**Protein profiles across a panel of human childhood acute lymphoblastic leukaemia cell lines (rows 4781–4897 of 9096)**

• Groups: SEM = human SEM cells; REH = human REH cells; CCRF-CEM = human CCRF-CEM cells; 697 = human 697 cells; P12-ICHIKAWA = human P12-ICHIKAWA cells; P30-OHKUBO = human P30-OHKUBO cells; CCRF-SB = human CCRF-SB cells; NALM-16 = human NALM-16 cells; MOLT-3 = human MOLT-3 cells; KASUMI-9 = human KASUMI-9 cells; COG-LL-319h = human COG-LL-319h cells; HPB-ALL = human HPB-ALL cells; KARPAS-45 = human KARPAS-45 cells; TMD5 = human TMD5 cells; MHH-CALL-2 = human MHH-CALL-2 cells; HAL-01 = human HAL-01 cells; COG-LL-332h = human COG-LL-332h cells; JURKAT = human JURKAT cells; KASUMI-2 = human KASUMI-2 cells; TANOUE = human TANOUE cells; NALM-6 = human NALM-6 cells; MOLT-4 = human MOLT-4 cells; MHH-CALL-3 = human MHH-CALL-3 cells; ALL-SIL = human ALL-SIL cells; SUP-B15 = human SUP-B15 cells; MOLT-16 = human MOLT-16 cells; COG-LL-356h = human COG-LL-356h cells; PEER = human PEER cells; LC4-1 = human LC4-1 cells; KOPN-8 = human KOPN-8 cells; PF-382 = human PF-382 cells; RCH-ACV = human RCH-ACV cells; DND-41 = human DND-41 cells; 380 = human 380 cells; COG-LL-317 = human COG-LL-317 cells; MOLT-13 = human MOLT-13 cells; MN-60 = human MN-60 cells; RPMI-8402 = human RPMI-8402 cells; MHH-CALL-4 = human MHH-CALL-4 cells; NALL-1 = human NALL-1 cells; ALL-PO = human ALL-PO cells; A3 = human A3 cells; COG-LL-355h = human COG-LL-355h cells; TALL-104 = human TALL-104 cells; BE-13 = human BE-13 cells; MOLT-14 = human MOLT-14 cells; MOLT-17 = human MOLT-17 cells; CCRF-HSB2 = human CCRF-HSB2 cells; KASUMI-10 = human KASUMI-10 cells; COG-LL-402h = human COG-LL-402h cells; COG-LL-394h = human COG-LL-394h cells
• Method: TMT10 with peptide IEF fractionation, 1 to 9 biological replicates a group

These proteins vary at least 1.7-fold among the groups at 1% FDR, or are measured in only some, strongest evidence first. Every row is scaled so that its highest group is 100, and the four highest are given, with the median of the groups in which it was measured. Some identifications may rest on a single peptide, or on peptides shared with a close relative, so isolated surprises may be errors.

• E3 SUMO-protein ligase PIAS2 (PIAS2)  NALL-1 (100), SUP-B15 (97), MHH-CALL-2 (80), REH (78), median of 51 (50)
• Procollagen-lysine,2-oxoglutarate 5-dioxygenase 2 (PLOD2)  SEM (100), CCRF-SB (35), CCRF-CEM (28), MOLT-16 (21), median of 49 (14)
• BCL11 transcription factor A (BCL11A)  COG-LL-355h (100), MHH-CALL-3 (70), COG-LL-402h (68), REH (68), median of 46 (34)
• Phosphatidylinositol 3,4,5-trisphosphate-dependent Rac exchanger 2 protein (PREX2)  COG-LL-317 (100), MOLT-16 (79), MOLT-17 (48), PF-382 (34), median of 20 (9)
• RAD50-interacting protein 1 (RINT1)  BE-13 (100), TANOUE (99), MOLT-4 (94), PEER (89), median of 51 (69)
• Serine/threonine-protein kinase MRCK gamma (CDC42BPG)  TALL-104 (100), A3 (76), PF-382 (66), PEER (60), median of 45 (34)
• Tetratricopeptide repeat protein 21B (TTC21B)  MOLT-14 (100), PF-382 (83), JURKAT (74), LC4-1 (71), median of 51 (49)
• Gamma-butyrobetaine dioxygenase (BBOX1)  HPB-ALL (100), TMD5 (14), CCRF-SB (13), MN-60 (12), median of 12 (11)
• Biotinidase (BTD)  COG-LL-394h (100), KASUMI-10 (100), TALL-104 (91), TMD5 (91), median of 51 (55)
• PML-RARA-regulated adapter molecule 1 (PRAM1)  MOLT-13 (100), TALL-104 (95), COG-LL-355h (57), ALL-PO (48), median of 34 (16)
• eukaryotic translation elongation factor 1 delta (EEF1D)  HPB-ALL (100), TANOUE (72), MHH-CALL-3 (72), NALM-16 (71), median of 44 (36)
• Bystin (BYSL)  ALL-PO (100), JURKAT (83), NALM-6 (81), 697 (80), median of 51 (61)
• Exosome complex component RRP42 (EXOSC7)  KARPAS-45 (100), MOLT-3 (92), PF-382 (92), MOLT-14 (91), median of 51 (72)
• Alpha-mannosidase 2C1 (MAN2C1)  SUP-B15 (100), COG-LL-355h (98), SEM (90), TMD5 (87), median of 51 (61)
• Atrial natriuretic peptide receptor 1 (NPR1)  MHH-CALL-4 (100), REH (80), NALL-1 (44), MHH-CALL-2 (34), median of 32 (10)
• cell division cycle 37 like 1 (CDC37L1)  MN-60 (100), CCRF-SB (96), COG-LL-356h (94), PEER (94), median of 51 (67)
• E3 ubiquitin-protein ligase HECTD3 (HECTD3)  COG-LL-394h (100), TALL-104 (95), KASUMI-10 (85), NALM-16 (77), median of 51 (61)
• Bromodomain-containing protein 2 (BRD2)  KARPAS-45 (100), MOLT-4 (91), ALL-SIL (85), RPMI-8402 (83), median of 51 (64)
• NAD-dependent protein deacetylase sirtuin-3, mitochondrial (SIRT3)  KASUMI-10 (100), MHH-CALL-4 (93), TMD5 (91), COG-LL-355h (87), median of 51 (52)
• Serine/threonine-protein kinase PAK 6 (PAK6)  MHH-CALL-2 (100), TALL-104 (67), A3 (30), COG-LL-356h (24), median of 21 (11)
• Tetratricopeptide repeat protein 1 (TTC1)  A3 (100), DND-41 (97), COG-LL-356h (88), KARPAS-45 (87), median of 51 (69)
• Nuclear exosome regulator NRDE2 (NRDE2)  MOLT-14 (100), BE-13 (97), HPB-ALL (96), NALM-16 (93), median of 51 (76)
• Protein Njmu-R1 (C17orf75)  SUP-B15 (100), TALL-104 (99), MOLT-3 (98), NALL-1 (87), median of 51 (69)
• beta-1,4-galactosyltransferase 6 (B4GALT6)  MOLT-13 (100), CCRF-CEM (85), COG-LL-356h (37), COG-LL-317 (35), median of 45 (19)
• Monocarboxylate transporter 1 (SLC16A1)  697 (100), ALL-PO (97), HAL-01 (91), SEM (91), median of 51 (69)
• Ankyrin repeat domain-containing protein 13D (ANKRD13D)  REH (100), TALL-104 (98), COG-LL-394h (94), COG-LL-355h (89), median of 51 (53)
• Large ribosomal subunit protein bL32m (MRPL32)  MN-60 (100), ALL-PO (96), MHH-CALL-4 (89), TANOUE (88), median of 51 (64)
• Pro-neuropeptide Y (NPY)  KOPN-8 (100), MHH-CALL-4 (40), NALM-16 (34), RCH-ACV (31), median of 28 (8)
• lemur tyrosine kinase 3 (LMTK3)  COG-LL-355h (100), REH (41), MHH-CALL-4 (21), PF-382 (15), median of 23 (12)
• Sialic acid-binding Ig-like lectin 12 (SIGLEC12)  PEER (100), BE-13 (61), CCRF-CEM (35), MHH-CALL-4 (17), median of 28 (10)
• Protein SET (SET)  MHH-CALL-3 (100), RPMI-8402 (95), KASUMI-9 (95), REH (93), median of 51 (76)
• Nitric oxide synthase-interacting protein (NOSIP)  380 (100), HPB-ALL (82), BE-13 (77), JURKAT (68), median of 51 (40)
• SOSS complex subunit B2 (NABP1)  TALL-104 (100), DND-41 (99), CCRF-HSB2 (81), COG-LL-356h (75), median of 32 (40)
• Zinc finger protein 592 (ZNF592)  MHH-CALL-2 (100), NALL-1 (88), MHH-CALL-4 (85), MHH-CALL-3 (82), median of 51 (67)
• 5-aminolevulinate synthase, non-specific, mitochondrial (ALAS1)  697 (100), TANOUE (94), JURKAT (91), CCRF-CEM (77), median of 51 (43)
• Alpha-mannosidase 2 (MAN2A1)  HPB-ALL (100), COG-LL-317 (95), CCRF-CEM (92), KARPAS-45 (90), median of 51 (59)
• Solute carrier family 35 member F2 (SLC35F2)  697 (100), HAL-01 (96), SEM (94), NALM-16 (92), median of 51 (70)
• Dihydroorotate dehydrogenase (quinone), mitochondrial (DHODH)  MHH-CALL-2 (100), ALL-PO (91), LC4-1 (87), KASUMI-10 (86), median of 51 (64)
• Condensin-2 complex subunit G2 (NCAPG2)  PEER (100), KARPAS-45 (99), MOLT-3 (89), COG-LL-317 (88), median of 51 (67)
• Dual specificity tyrosine-phosphorylation-regulated kinase 2 (DYRK2)  TALL-104 (100), SUP-B15 (99), NALL-1 (95), P30-OHKUBO (92), median of 51 (62)
• Zinc finger protein 302 (ZNF302)  MOLT-14 (100), P12-ICHIKAWA (99), 697 (94), TMD5 (90), median of 51 (62)
• AMP deaminase 2 (AMPD2)  ALL-PO (100), MOLT-13 (76), P12-ICHIKAWA (73), RPMI-8402 (71), median of 51 (51)
• G1/S-specific cyclin-D3 (CCND3)  SEM (100), KASUMI-10 (72), KOPN-8 (68), MOLT-3 (66), median of 51 (46)
• Serine-rich coiled-coil domain-containing protein 2 (CCSER2)  MOLT-13 (100), PEER (100), CCRF-HSB2 (88), TALL-104 (85), median of 51 (54)
• Cytoplasmic dynein 1 heavy chain 1 (DYNC1H1)  PEER (100), NALM-6 (90), MN-60 (87), 380 (85), median of 51 (77)
• NADH dehydrogenase [ubiquinone] 1 beta subcomplex subunit 3 (NDUFB3)  COG-LL-402h (100), MHH-CALL-4 (89), CCRF-HSB2 (89), SEM (85), median of 51 (67)
• Actin-related protein 3 (ACTR3)  TALL-104 (100), COG-LL-394h (57), COG-LL-356h (54), CCRF-SB (50), median of 51 (33)
• Tapasin (TAPBP)  TALL-104 (100), COG-LL-356h (84), CCRF-SB (78), SUP-B15 (61), median of 51 (46)
• Butyrophilin subfamily 2 member A1 (BTN2A1)  TALL-104 (100), SUP-B15 (85), JURKAT (78), ALL-PO (75), median of 51 (51)
• Gem-associated protein 5 (GEMIN5)  TANOUE (100), 697 (95), MN-60 (88), NALM-6 (85), median of 51 (70)
• ATP-dependent DNA/RNA helicase DHX36 (DHX36)  MOLT-16 (100), RPMI-8402 (99), HPB-ALL (98), JURKAT (95), median of 51 (81)
• Ubiquitin thioesterase ZRANB1 (ZRANB1)  JURKAT (100), PF-382 (62), MOLT-3 (61), P12-ICHIKAWA (61), median of 51 (34)
• FHF complex subunit HOOK-interacting protein 1B (FHIP1B)  TALL-104 (100), MOLT-16 (81), JURKAT (76), A3 (70), median of 51 (57)
• N-ethylmaleimide sensitive factor, vesicle fusing ATPase (NSF)  TALL-104 (100), KASUMI-10 (87), P12-ICHIKAWA (85), KOPN-8 (77), median of 51 (57)
• Mucolipin-1 (MCOLN1)  TALL-104 (100), NALM-6 (93), COG-LL-402h (88), COG-LL-332h (73), median of 51 (52)
• Protein bicaudal D homolog 1 (BICD1)  KARPAS-45 (100), JURKAT (87), A3 (85), HPB-ALL (79), median of 51 (51)
• Serine/threonine-protein kinase SIK3 (SIK3)  TALL-104 (100), CCRF-SB (93), HPB-ALL (87), P12-ICHIKAWA (87), median of 51 (71)
• Alpha/beta hydrolase domain-containing protein 17A (ABHD17A)  TALL-104 (100), COG-LL-317 (91), ALL-SIL (90), P12-ICHIKAWA (81), median of 51 (48)
• Protein-tyrosine kinase 2-beta (PTK2B)  SUP-B15 (100), NALM-16 (93), HAL-01 (75), SEM (74), median of 51 (45)
• Syndecan-2 (SDC2)  COG-LL-355h (100), SEM (33), CCRF-SB (27), 380 (22), median of 47 (7)
• Disco-interacting protein 2 homolog B (DIP2B)  KASUMI-10 (100), MOLT-17 (90), TALL-104 (87), COG-LL-402h (86), median of 51 (71)
• Poliovirus receptor (PVR)  COG-LL-317 (100), MOLT-13 (93), JURKAT (89), NALM-16 (66), median of 44 (21)
• Protein MON2 homolog (MON2)  BE-13 (100), CCRF-SB (95), ALL-PO (94), CCRF-CEM (90), median of 51 (70)
• Syntaxin-12 (STX12)  CCRF-SB (100), COG-LL-356h (94), KASUMI-10 (93), MN-60 (91), median of 51 (65)
• Hematopoietic prostaglandin D synthase (HPGDS)  BE-13 (100), MOLT-13 (94), PEER (57), MOLT-14 (22), median of 26 (14)
• Very long chain fatty acid elongase 1 (ELOVL1)  SEM (100), CCRF-HSB2 (83), ALL-PO (83), COG-LL-394h (76), median of 51 (63)
• Mitochondrial ribosome-associated GTPase 1 (MTG1)  TANOUE (100), KASUMI-10 (92), COG-LL-356h (86), CCRF-SB (84), median of 51 (61)
• Serine/threonine-protein kinase haspin (HASPIN)  HPB-ALL (100), KARPAS-45 (93), SUP-B15 (90), KOPN-8 (87), median of 51 (66)
• ATPase inhibitor, mitochondrial (ATP5IF1)  MN-60 (100), TALL-104 (89), CCRF-SB (71), COG-LL-355h (65), median of 51 (51)
• Electrogenic aspartate/glutamate antiporter SLC25A12, mitochondrial (SLC25A12)  TALL-104 (100), MN-60 (80), CCRF-SB (74), COG-LL-356h (73), median of 51 (53)
• Zinc finger protein 136 (ZNF136)  MOLT-13 (100), MOLT-14 (88), ALL-SIL (86), MHH-CALL-3 (83), median of 51 (62)
• Dolichyl-diphosphooligosaccharide--protein glycosyltransferase subunit MAGT1 (MAGT1)  COG-LL-394h (100), BE-13 (100), TMD5 (99), NALM-16 (94), median of 51 (73)
• PHD finger protein 6 (PHF6)  MOLT-14 (100), MOLT-17 (74), KASUMI-10 (73), P12-ICHIKAWA (73), median of 51 (60)
• 14-3-3 protein zeta/delta (YWHAZ)  TALL-104 (100), ALL-SIL (97), TMD5 (88), SUP-B15 (82), median of 51 (57)
• novel protein (FP565260.2)  MHH-CALL-2 (100), ALL-PO (97), COG-LL-355h (75), NALL-1 (69), median of 51 (49)
• aldolase, fructose-bisphosphate B (ALDOB)  COG-LL-394h (100), COG-LL-355h (38), KASUMI-10 (28), COG-LL-402h (27), median of 42 (11)
• anillin actin binding protein (ANLN)  NALM-16 (100), TANOUE (86), COG-LL-317 (65), 380 (60), median of 50 (28)
• Tetraspanin-33 (TSPAN33)  COG-LL-356h (100), CCRF-SB (91), COG-LL-355h (33), 697 (32), median of 50 (21)
• Tectonin beta-propeller repeat-containing protein 1 (TECPR1)  COG-LL-394h (100), COG-LL-355h (97), TALL-104 (90), MOLT-14 (80), median of 51 (59)
• Ras-related protein Rab-5A (RAB5A)  TALL-104 (100), CCRF-HSB2 (92), COG-LL-394h (91), DND-41 (88), median of 51 (66)
• Pericentrin (PCNT)  NALM-16 (100), MHH-CALL-2 (96), COG-LL-317 (85), HPB-ALL (78), median of 51 (63)
• UPF0415 protein C7orf25 (C7orf25)  COG-LL-317 (100), MOLT-16 (82), CCRF-HSB2 (80), PEER (80), median of 51 (62)
• High mobility group nucleosome-binding domain-containing protein 4 (HMGN4)  TALL-104 (100), COG-LL-355h (86), TMD5 (84), CCRF-HSB2 (80), median of 51 (53)
• Peroxisomal ATPase PEX1 (PEX1)  PF-382 (100), ALL-PO (99), SEM (98), MOLT-3 (95), median of 51 (75)
• Sorting nexin-14 (SNX14)  P30-OHKUBO (100), PEER (99), HPB-ALL (97), CCRF-SB (92), median of 51 (74)
• Vacuolar protein-sorting-associated protein 36 (VPS36)  COG-LL-394h (100), TALL-104 (99), HPB-ALL (82), COG-LL-402h (82), median of 51 (71)
• 5-taurinomethyluridine-[tRNA] synthase subunit GTPB3, mitochondrial (GTPBP3)  MN-60 (100), ALL-PO (90), TMD5 (84), JURKAT (83), median of 51 (57)
• Transmembrane protein 127 (TMEM127)  COG-LL-317 (100), COG-LL-355h (60), COG-LL-394h (56), MOLT-13 (54), median of 51 (37)
• Dynactin subunit 2 (DCTN2)  BE-13 (100), MOLT-4 (99), TALL-104 (97), PF-382 (97), median of 51 (79)
• Rhophilin-1 (RHPN1)  SUP-B15 (100), TMD5 (76), COG-LL-317 (69), ALL-PO (61), median of 47 (29)
• Protein argonaute-2 (AGO2)  COG-LL-355h (100), COG-LL-394h (93), DND-41 (93), SUP-B15 (92), median of 51 (63)
• E3 SUMO-protein ligase CBX4 (CBX4)  TANOUE (100), ALL-SIL (100), NALL-1 (98), SUP-B15 (91), median of 51 (68)
• DM1 locus, WD repeat containing (DMWD)  COG-LL-356h (100), TALL-104 (98), KOPN-8 (88), SEM (86), median of 51 (52)
• Kelch repeat and BTB domain-containing protein 2 (KBTBD2)  380 (100), TALL-104 (99), CCRF-HSB2 (98), MOLT-14 (97), median of 51 (68)
• GATOR1 complex protein NPRL3 (NPRL3)  COG-LL-402h (100), COG-LL-394h (95), MN-60 (95), COG-LL-356h (90), median of 51 (74)
• WD repeat-containing protein 48 (WDR48)  RPMI-8402 (100), MOLT-14 (93), P12-ICHIKAWA (82), MOLT-13 (81), median of 51 (65)
• Scm-like with four MBT domains protein 1 (SFMBT1)  COG-LL-394h (100), 380 (81), MHH-CALL-3 (77), COG-LL-332h (75), median of 51 (57)
• BTB/POZ domain-containing protein KCTD18 (KCTD18)  MOLT-13 (100), COG-LL-355h (94), MHH-CALL-3 (92), TMD5 (90), median of 51 (71)
• Basigin (BSG)  CCRF-HSB2 (100), PEER (80), SEM (80), ALL-PO (79), median of 51 (65)
• MutS protein homolog 5 (MSH5)  KASUMI-2 (100), A3 (89), KOPN-8 (77), KARPAS-45 (77), median of 51 (49)
• Phosphatidylinositol N-acetylglucosaminyltransferase subunit H (PIGH)  MOLT-14 (100), BE-13 (100), MOLT-17 (97), REH (92), median of 51 (68)
• Methionine--tRNA ligase, mitochondrial (MARS2)  TANOUE (100), MN-60 (99), COG-LL-356h (94), 697 (91), median of 51 (63)
• Zinc fingers and homeoboxes protein 3 (ZHX3)  COG-LL-394h (100), ALL-PO (88), COG-LL-317 (87), CCRF-CEM (85), median of 51 (62)
• Protein FAM177A1 (FAM177A1)  NALM-16 (100), TALL-104 (89), A3 (84), CCRF-HSB2 (84), median of 51 (56)
• Transcription factor SOX-18 (SOX18)  ALL-PO (100), HAL-01 (63), NALL-1 (38), P12-ICHIKAWA (19), median of 26 (12)
• Rhophilin-2 (RHPN2)  MOLT-16 (100), CCRF-SB (80), MN-60 (62), COG-LL-356h (58), median of 27 (12)
• Vacuolar protein sorting-associated protein 26A (VPS26A)  KASUMI-10 (100), COG-LL-355h (99), NALM-16 (95), COG-LL-394h (94), median of 51 (78)
• Annexin-2 receptor (ANXA2R)  KOPN-8 (100), KASUMI-10 (98), ALL-PO (71), SEM (64), median of 47 (29)
• Importin subunit alpha-4 (KPNA3)  DND-41 (100), SUP-B15 (96), BE-13 (96), MOLT-16 (93), median of 51 (79)
• cytosolic arginine sensor for mTORC1 subunit 1 (CASTOR1)  DND-41 (100), PEER (67), CCRF-CEM (67), BE-13 (57), median of 30 (20)
• U3 small nucleolar RNA-associated protein 25 homolog (UTP25)  ALL-PO (100), MN-60 (96), TANOUE (85), P12-ICHIKAWA (83), median of 51 (61)
• Cryptochrome-1 (CRY1)  COG-LL-317 (100), A3 (98), JURKAT (90), PF-382 (89), median of 51 (69)
• tetraspanin 4 (TSPAN4)  ALL-PO (100), 697 (93), CCRF-SB (82), CCRF-CEM (70), median of 45 (38)
• Proliferating cell nuclear antigen (PCNA)  MOLT-4 (100), ALL-SIL (94), MOLT-3 (93), DND-41 (90), median of 51 (64)
• selenoprotein P (SELENOP)  COG-LL-317 (100), KARPAS-45 (42), KASUMI-10 (31), COG-LL-332h (16), median of 49 (6)
• Zinc finger protein 12 (ZNF12)  HPB-ALL (100), P12-ICHIKAWA (96), REH (90), COG-LL-355h (89), median of 51 (56)
• LY75-CD302 readthrough (LY75-CD302)  KASUMI-10 (100), MHH-CALL-2 (87), KOPN-8 (84), P30-OHKUBO (72), median of 46 (22)